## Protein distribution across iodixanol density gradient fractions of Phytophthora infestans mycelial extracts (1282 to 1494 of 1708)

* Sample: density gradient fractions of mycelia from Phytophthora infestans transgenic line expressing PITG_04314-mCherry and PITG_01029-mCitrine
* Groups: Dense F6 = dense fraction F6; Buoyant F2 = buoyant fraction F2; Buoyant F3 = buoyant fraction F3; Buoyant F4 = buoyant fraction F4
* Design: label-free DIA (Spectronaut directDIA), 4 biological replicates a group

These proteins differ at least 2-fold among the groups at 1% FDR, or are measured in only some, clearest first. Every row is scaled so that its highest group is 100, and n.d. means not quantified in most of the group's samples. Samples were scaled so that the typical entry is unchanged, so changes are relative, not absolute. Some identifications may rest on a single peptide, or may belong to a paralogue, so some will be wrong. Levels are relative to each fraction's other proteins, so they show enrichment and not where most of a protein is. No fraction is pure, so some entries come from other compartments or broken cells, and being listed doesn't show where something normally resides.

| gene | name | Dense F6 | Buoyant F2 | Buoyant F3 | Buoyant F4 |
| --- | --- | --- | --- | --- | --- |
| PITG_08314 | ATP-binding Cassette (ABC) Superfamily | 100 | 69 | 29 | 20 |
| PITG_05509 | conserved hypothetical protein | 100 | 19 | 15 | 29 |
| PITG_16048 | triosephosphate isomerase | 100 | 22 | 36 | 29 |
| PITG_11263 | conserved hypothetical protein | 20 | 100 | 62 | 56 |
| PITG_02205 | conserved hypothetical protein | 17 | 71 | 100 | 72 |
| PITG_02733 | conserved hypothetical protein | 100 | 37 | 27 | 26 |
| PITG_01711 | anthranilate synthase component I, putative | 61 | 100 | 35 | 25 |
| PITG_16073 | alcohol dehydrogenase, putative | 100 | 18 | 26 | 30 |
| PITG_07552 | N(6)-adenine-specific DNA methyltransferase, putative | 36 | 100 | 44 | 23 |
| PITG_08011 | pre-mRNA-splicing factor RSE1 | 100 | 26 | 27 | 38 |
| PITG_17013 | conserved hypothetical protein | 63 | 100 | 45 | 22 |
| PITG_06819 | transcription elongation factor, putative | 100 | 30 | 33 | 46 |
| PITG_10032 | 6-phosphogluconate dehydrogenase | 48 | 100 | 45 | 30 |
| PITG_01740 | conserved hypothetical protein | 100 | 16 | 23 | 31 |
| PITG_03955 | U3 small nucleolar RNA-associated protein, putative | 100 | 22 | 25 | 42 |
| PITG_04441 | 3-isopropylmalate dehydrogenase | 30 | 100 | 31 | 22 |
| PITG_02975 | conserved hypothetical protein | 23 | 81 | 100 | 70 |
| PITG_03724 | pyruvate, phosphate dikinase, putative | 35 | 100 | 63 | 47 |
| PITG_19871 | cell division control protein 48 | 54 | 100 | 46 | 32 |
| PITG_06118 | V-type proton ATPase subunit B, putative | 24 | 100 | 58 | 35 |
| PITG_14492 | NmrA-like family protein, putative | 45 | 100 | 40 | 25 |
| PITG_03229 | glutathione S-transferase, putative | 82 | 100 | 36 | 23 |
| PITG_01131 | conserved hypothetical protein | 18 | 85 | 100 | 66 |
| PITG_04781 | conserved hypothetical protein | 25 | 100 | 33 | 19 |
| PITG_03389 | replication factor C subunit 4 | 100 | 30 | 36 | 45 |
| PITG_03593 | alanine aminotransferase 2 | 40 | 100 | 40 | 27 |
| PITG_00308 | conserved hypothetical protein | 100 | 24 | 28 | 38 |
| PITG_19474 | cobalamin adenosyltransferase, putative | 100 | 29 | 29 | 28 |
| PITG_14941 | conserved hypothetical protein | 60 | 100 | 48 | 31 |
| PITG_01940 | triosephosphate isomerase/glyceraldehyde-3-phosphate dehydrogenase, putative | 42 | 100 | 53 | 35 |
| PITG_15791 | glycoside hydrolase, putative | 86 | 100 | 41 | 32 |
| PITG_01814 | conserved hypothetical protein | 100 | 23 | 23 | 25 |
| PITG_04427 | conserved hypothetical protein | 25 | 100 | 85 | 68 |
| PITG_02672 | ATP-dependent protease hslV | 100 | 28 | 46 | 31 |
| PITG_12304 | TATA-box-binding protein, putative | 100 | 15 | 24 | 39 |
| PITG_00488 | conserved hypothetical protein | 37 | 100 | 33 | 16 |
| PITG_14722 | 12-oxophytodienoate reductase, putative | 57 | 100 | 47 | 26 |
| PITG_07038 | serine/threonine-protein phosphatase ppe1 | 44 | 100 | 52 | 25 |
| PITG_13370 | conserved hypothetical protein | 100 | 64 | 40 | 30 |
| PITG_03698 | enolase | 33 | 100 | 55 | 35 |
| PITG_09349 | translation elongation factor 1-alpha, putative | 100 | 33 | 32 | 33 |
| PITG_05009 | conserved hypothetical protein | 100 | 15 | 36 | 24 |
| PITG_02048 | conserved hypothetical protein | 100 | 16 | 15 | 18 |
| PITG_09846 | prolyl-tRNA synthetase, putative | 100 | 50 | 35 | 38 |
| PITG_02921 | valyl-tRNA synthetase | 100 | 68 | 38 | 32 |
| PITG_04337 | conserved hypothetical protein | 100 | 33 | 39 | 47 |
| PITG_06242 | conserved hypothetical protein | 100 | 28 | 40 | 46 |
| PITG_03032 | conserved hypothetical protein | 21 | 100 | 59 | 29 |
| PITG_13607 | translation initiation factor eIF-2B subunit delta, putative | 100 | 17 | 16 | 18 |
| PITG_13139 | threonine synthase | 85 | 100 | 46 | 28 |
| PITG_10974 | elongation factor 1-gamma, putative | 29 | 72 | 82 | 100 |
| PITG_00921 | phospholipase D, Pi-PLD-like-1 | 100 | 88 | 42 | 30 |
| PITG_16834 | exodeoxyribonuclease | 100 | 33 | 30 | 36 |
| PITG_03336 | GTP-binding protein TypA/BipA, putative | 100 | 18 | 27 | 27 |
| PITG_11525 | serine protease family S10, putative | 15 | 100 | 86 | 67 |
| PITG_11406 | conserved hypothetical protein | 100 | 22 | 21 | 24 |
| PITG_01897 | histone deacetylase, putative | 100 | 31 | 26 | 42 |
| PITG_13758 | conserved hypothetical protein | 18 | 100 | 48 | 42 |
| PITG_11719 | 4-hydroxyphenylpyruvate dioxygenase | 62 | 100 | 44 | 24 |
| PITG_12948 | conserved hypothetical protein | 31 | 44 | 78 | 100 |
| PITG_07915 | conserved hypothetical protein | 100 | 27 | 24 | 56 |
| PITG_19813 | conserved hypothetical protein | 100 | 20 | 26 | 45 |
| PITG_15250 | conserved hypothetical protein | 100 | 42 | 30 | 36 |
| PITG_09863 | septum site-determining protein minD | 28 | 67 | 100 | 93 |
| PITG_07955 | xaa-Pro dipeptidase, metalloprotease family M24B, putative | 17 | 45 | 78 | 100 |
| PITG_02948 | conserved hypothetical protein | 30 | 48 | 90 | 100 |
| PITG_04342 | conserved hypothetical protein | 100 | 48 | 19 | 19 |
| PITG_06376 | guanine nucleotide-binding protein G(I)/G(S)/G(T) subunit beta, putative | 24 | 100 | 54 | 29 |
| PITG_15697 | 60S ribosomal protein L11, putative | 100 | 19 | 27 | 25 |
| PITG_20562 | RAC family serine/threonine-protein kinase | 38 | 100 | 49 | 29 |
| PITG_23205 | 4-nitrophenylphosphatase, putative | 41 | 100 | 53 | 31 |
| PITG_18028 | conserved hypothetical protein | 100 | 43 | 31 | 21 |
| PITG_02450 | ribosomal RNA assembly protein mis3 | 100 | 24 | 29 | 34 |
| PITG_13745 | vacuolar protein sorting-associated protein, putative | 85 | 100 | 38 | 28 |
| PITG_18823 | Crinkler (CRN) family protein | 65 | 100 | 43 | 35 |
| PITG_15661 | GMP reductase 2 | 100 | 18 | 21 | 29 |
| PITG_19017 | 14-3-3 protein epsilon | 38 | 100 | 36 | 17 |
| PITG_01283 | glycoside hydrolase, putative | 100 | 22 | 27 | 44 |
| PITG_10022 | vacuolar protein sorting-associated protein 8 | 100 | 58 | 35 | 34 |
| PITG_05935 | DEAD/DEAH box RNA helicase, putative | 100 | 24 | 23 | 38 |
| PITG_17725 | conserved hypothetical protein | 32 | 75 | 100 | 95 |
| PITG_22959 | protein kinase, putative | 84 | 100 | 44 | 32 |
| PITG_18755 | SDA1 family protein | 100 | 31 | 45 | 64 |
| PITG_02755 | structural maintenance of chromosomes protein 5, putative | 100 | 33 | 28 | 54 |
| PITG_13366 | conserved hypothetical protein | 17 | 100 | 54 | 36 |
| PITG_00552 | memo-like protein | 70 | 100 | 32 | 24 |
| PITG_00482 | conserved hypothetical protein | 34 | 50 | 84 | 100 |
| PITG_21886 | histidyl-tRNA synthetase | 100 | 45 | 31 | 33 |
| PITG_19999 | 40S ribosomal protein S14 | 100 | 30 | 39 | 39 |
| PITG_11069 | villin-like protein | 86 | 100 | 53 | 33 |
| PITG_10817 | nonsense transcript regulator | 100 | 16 | 21 | 29 |
| PITG_06991 | FHA domain-interacting nucleolar phosphoprotein, putative | 100 | 27 | 28 | 42 |
| PITG_15288 | conserved hypothetical protein | 100 | 19 | 24 | 30 |
| PITG_12161 | delta-1-pyrroline-5-carboxylate synthetase | 100 | 29 | 43 | 54 |
| PITG_18246 | conserved hypothetical protein | 100 | 27 | 32 | 49 |
| PITG_11882 | conserved hypothetical protein | 18 | 100 | 46 | 19 |
| PITG_14912 | 60S ribosome subunit biogenesis protein NIP7 | 100 | 21 | 25 | 31 |
| PITG_02998 | S-adenosyl-L-methionine-dependent methyltransferase, putative | 29 | 100 | 57 | 41 |
| PITG_01260 | S-phase kinase-associated protein 1A | 30 | 100 | 48 | 27 |
| PITG_22406 | conserved hypothetical protein | 100 | 40 | 32 | 22 |
| PITG_18330 | conserved hypothetical protein | 100 | 32 | 39 | 43 |
| PITG_03804 | myosin-like protein | 37 | 100 | 67 | 48 |
| transcript=PITG_04314-mCherry |  | 31 | 82 | 100 | 92 |
| PITG_06272 | conserved hypothetical protein | 100 | 28 | 26 | 25 |
| PITG_03277 | pyruvate dehydrogenase E1 component subunit alpha | 100 | 32 | 46 | 46 |
| PITG_04956 | conserved hypothetical protein | 100 | 32 | 39 | 53 |
| PITG_18722 | conserved hypothetical protein | 100 | 24 | 38 | 49 |
| PITG_03546 | hsp70-like protein | 100 | 28 | 31 | 33 |
| PITG_09873 | pre-mRNA-splicing factor SPF27, putative | 100 | 34 | 42 | 54 |
| PITG_05007 | glutaminyl-tRNA synthetase, putative | 100 | 89 | 50 | 38 |
| PITG_00597 | conserved hypothetical protein | 100 | 21 | 26 | 34 |
| PITG_02827 | ras-like GTP-binding protein | 29 | 100 | 65 | 59 |
| PITG_03802 | eukaryotic translation initiation factor 6 | 100 | 59 | 30 | 27 |
| PITG_01943 | 60S ribosomal protein L23 | 100 | 25 | 28 | 43 |
| PITG_18717 | H/ACA ribonucleoprotein complex subunit 3 | 19 | 79 | 84 | 100 |
| PITG_13991 | nicotinate phosphoribosyltransferase, putative | 100 | 83 | 50 | 33 |
| PITG_12099 | serine protease family S09A, putative | 20 | 54 | 69 | 100 |
| PITG_06907 | regulator of chromosome condensation (RCC1)-like protein | 100 | 32 | 45 | 62 |
| PITG_01606 | conserved hypothetical protein | 100 | 24 | 32 | 31 |
| PITG_02724 | Cullin family protein, putative | 100 | 22 | 19 | 18 |
| PITG_12193 | 50S ribosomal protein L1 | 100 | 36 | 38 | 52 |
| PITG_11638 | voltage-gated potassium channel subunit beta, putative | 61 | 100 | 32 | 19 |
| PITG_06735 | conserved hypothetical protein | 100 | 91 | 41 | 25 |
| PITG_01477 | myosin-like protein | 37 | 98 | 100 | 84 |
| PITG_05356 | maleylacetoacetate isomerase | 32 | 100 | 32 | 20 |
| PITG_19886 | sphingosine kinase, putative | 25 | 100 | 75 | 53 |
| PITG_14055 | alcohol dehydrogenase, putative | 100 | 46 | 34 | 22 |
| PITG_22200 | conserved hypothetical protein | 95 | 100 | 39 | 24 |
| PITG_01076 | ATPase AFG2 protein | 100 | 31 | 34 | 47 |
| PITG_12140 | peroxisomal Lon protease | 100 | 25 | 47 | 68 |
| PITG_01762 | glycyl-tRNA synthetase | 100 | 86 | 45 | 41 |
| PITG_12697 | 30S ribosomal protein S9 | 100 | 22 | 29 | 28 |
| PITG_08959 | 40S ribosomal protein S3-3 | 100 | 33 | 45 | 52 |
| PITG_05686 | conserved hypothetical protein | 100 | 45 | 32 | 26 |
| PITG_16478 | acyl-CoA dehydrogenase, putative | 100 | 21 | 30 | 55 |
| PITG_06369 | myosin-like protein | 25 | 100 | 42 | 39 |
| PITG_03574 | serine/threonine-protein phosphatase 4 catalytic subunit | 41 | 100 | 37 | 21 |
| PITG_08136 | conserved hypothetical protein | 100 | 38 | 31 | 55 |
| PITG_02694 | 60S ribosomal protein L23a | 100 | 25 | 23 | 37 |
| PITG_01184 | eukaryotic translation initiation factor 3 subunit G, putative | 100 | 27 | 34 | 31 |
| PITG_05778 | conserved hypothetical protein | 72 | 100 | 42 | 31 |
| PITG_03552 | histone H4 | 100 | 21 | 35 | 54 |
| PITG_08795 | conserved hypothetical protein | 29 | 33 | 61 | 100 |
| PITG_11464 | pairing protein 2 family protein | 100 | 25 | 19 | 43 |
| PITG_14009 | pre-mRNA-splicing factor ATP-dependent RNA helicase, putative | 100 | 31 | 24 | 37 |
| PITG_09815 | anthranilate synthase component 2, putative | 30 | 100 | 31 | 25 |
| PITG_11100 | conserved hypothetical protein | 100 | 61 | 47 | 24 |
| PITG_00155 | conserved hypothetical protein | 29 | 52 | 100 | 96 |
| PITG_01602 | conserved hypothetical protein | 100 | 81 | 25 | 30 |
| PITG_02594 | glutamate decarboxylase | 57 | 100 | 45 | 29 |
| PITG_02731 | conserved hypothetical protein | 30 | 100 | 37 | 21 |
| PITG_16024 | riboflavin synthase subunit alpha, putative | 22 | 65 | 82 | 100 |
| PITG_09131 | conserved hypothetical protein | 100 | 37 | 21 | 49 |
| PITG_07286 | phosphatidylinositol kinase | 37 | 100 | 55 | 38 |
| PITG_07056 | isocitrate dehydrogenase, mitochondrial precursor | 100 | 30 | 33 | 34 |
| PITG_08680 | conserved hypothetical protein | 100 | 23 | 27 | 29 |
| PITG_08172 | conserved hypothetical protein | 28 | 29 | 53 | 100 |
| PITG_21127 | adenine phosphoribosyltransferase, putative | 55 | 100 | 48 | 32 |
| PITG_16904 | protein kinase, putative | 100 | 23 | 26 | 31 |
| PITG_08446 | conserved hypothetical protein | 100 | 41 | 22 | 42 |
| PITG_00553 | 2-oxoglutarate dehydrogenase E1 component, putative | 100 | 32 | 38 | 48 |
| PITG_16360 | lysosomal Pro-X carboxypeptidase, putative | 31 | 100 | 83 | 67 |
| PITG_00931 | conserved hypothetical protein | 29 | 100 | 51 | 26 |
| PITG_01479 | pre-mRNA-splicing factor prp46, putative | 100 | 25 | 28 | 41 |
| PITG_01450 | HECT E3 ubiquitin ligase, putative | 100 | 39 | 32 | 33 |
| PITG_11098 | conserved hypothetical protein | 89 | 100 | 36 | 29 |
| PITG_01110 | 12-oxophytodienoate reductase, putative | 100 | 28 | 29 | 53 |
| PITG_02211 | UV excision repair protein RAD23 | 57 | 100 | 43 | 23 |
| PITG_03767 | conserved hypothetical protein | 100 | 55 | 29 | 31 |
| PITG_02380 | C2 domain-containing protein, putative | 21 | 100 | 46 | 42 |
| PITG_08984 | protein kinase, putative | 36 | 100 | 36 | 23 |
| PITG_09443 | prefoldin subunit 2, putative | 78 | 100 | 36 | 24 |
| PITG_19199 | arginine N-methyltransferase, putative | 59 | 100 | 45 | 26 |
| PITG_08600 | vesicle-fusing ATPase, putative | 40 | 100 | 74 | 48 |
| PITG_02586 | conserved hypothetical protein | 34 | 100 | 75 | 68 |
| PITG_12958 | conserved hypothetical protein | 27 | 100 | 51 | 49 |
| PITG_13618 | WD repeat protein pop3 | 64 | 100 | 38 | 30 |
| PITG_01749 | conserved hypothetical protein | 100 | 39 | 32 | 39 |
| PITG_03712 | elongation factor 3, putative | 100 | 26 | 35 | 41 |
| PITG_12939 | conserved hypothetical protein | 100 | 26 | 40 | 66 |
| PITG_03117 | U4/U6 small nuclear ribonucleoprotein Prp3, putative | 100 | 25 | 32 | 46 |
| PITG_08708 | conserved hypothetical protein | 100 | 26 | 26 | 48 |
| PITG_20384 | conserved hypothetical protein | 100 | 26 | 22 | 31 |
| PITG_06450 | myosin-like protein | 46 | 100 | 48 | 33 |
| PITG_14637 | conserved hypothetical protein | 32 | 100 | 65 | 49 |
| PITG_18437 | uricase, putative | 100 | 36 | 49 | 58 |
| PITG_05227 | conserved hypothetical protein | 60 | 100 | 45 | 36 |
| PITG_08376 | conserved hypothetical protein | 100 | 30 | 20 | 31 |
| PITG_09576 | orotidine 5'-phosphate decarboxylase, putative | 60 | 100 | 55 | 35 |
| PITG_06597 | protein phosphatase 2A regulatory B subunit, putative | 100 | 59 | 32 | 35 |
| PITG_01072 | 5-methlytetrahydropteroyltriglutamate- homocysteine methyltransferease | 100 | 64 | 28 | 21 |
| PITG_13431 | WD domain-containing protein, putative | 100 | 27 | 36 | 46 |
| PITG_05884 | AP-2 complex subunit beta, putative | 100 | 32 | 50 | 48 |
| PITG_17404 | guanine nucleotide-binding protein | 100 | 39 | 42 | 56 |
| PITG_06635 | signal recognition particle, putative | 100 | 38 | 48 | 54 |
| PITG_07282 | WD domain-containing protein | 100 | 22 | 27 | 39 |
| PITG_07318 | GTPase, putative | 100 | 23 | 34 | 52 |
| PITG_01086 | conserved hypothetical protein | 56 | 100 | 49 | 34 |
| PITG_09950 | conserved hypothetical protein | 100 | 35 | 43 | 47 |
| PITG_16102 | homocysteine S-methyltransferase, putative | 24 | 100 | 56 | 31 |
| PITG_17034 | Annexin (Annexin) Family | 58 | 100 | 47 | 25 |
| PITG_18174 | cleavage induced hypothetical protein | 100 | 29 | 39 | 48 |
| PITG_04545 | conserved hypothetical protein | 100 | 32 | 30 | 35 |
| PITG_06906 | conserved hypothetical protein | 24 | 100 | 73 | 55 |
| PITG_10863 | 60S ribosomal protein L32-1 | 100 | 28 | 41 | 48 |
| PITG_10414 | conserved hypothetical protein | 24 | 100 | 64 | 67 |
| PITG_03246 | conserved hypothetical protein | 84 | 100 | 41 | 38 |
| PITG_02664 | ATP-dependent RNA helicase DBP2, putative | 100 | 35 | 42 | 47 |
| PITG_07953 | 3-ketoacyl-CoA thiolase A | 100 | 30 | 30 | 45 |
| PITG_15321 | aminomethyltransferase | 100 | 35 | 36 | 40 |
| PITG_06619 | ADP-ribosylation factor family | 34 | 100 | 82 | 79 |
| PITG_15531 | glutathione S-transferase, putative | 59 | 100 | 44 | 30 |
| PITG_04842 | conserved hypothetical protein | 100 | 21 | 36 | 52 |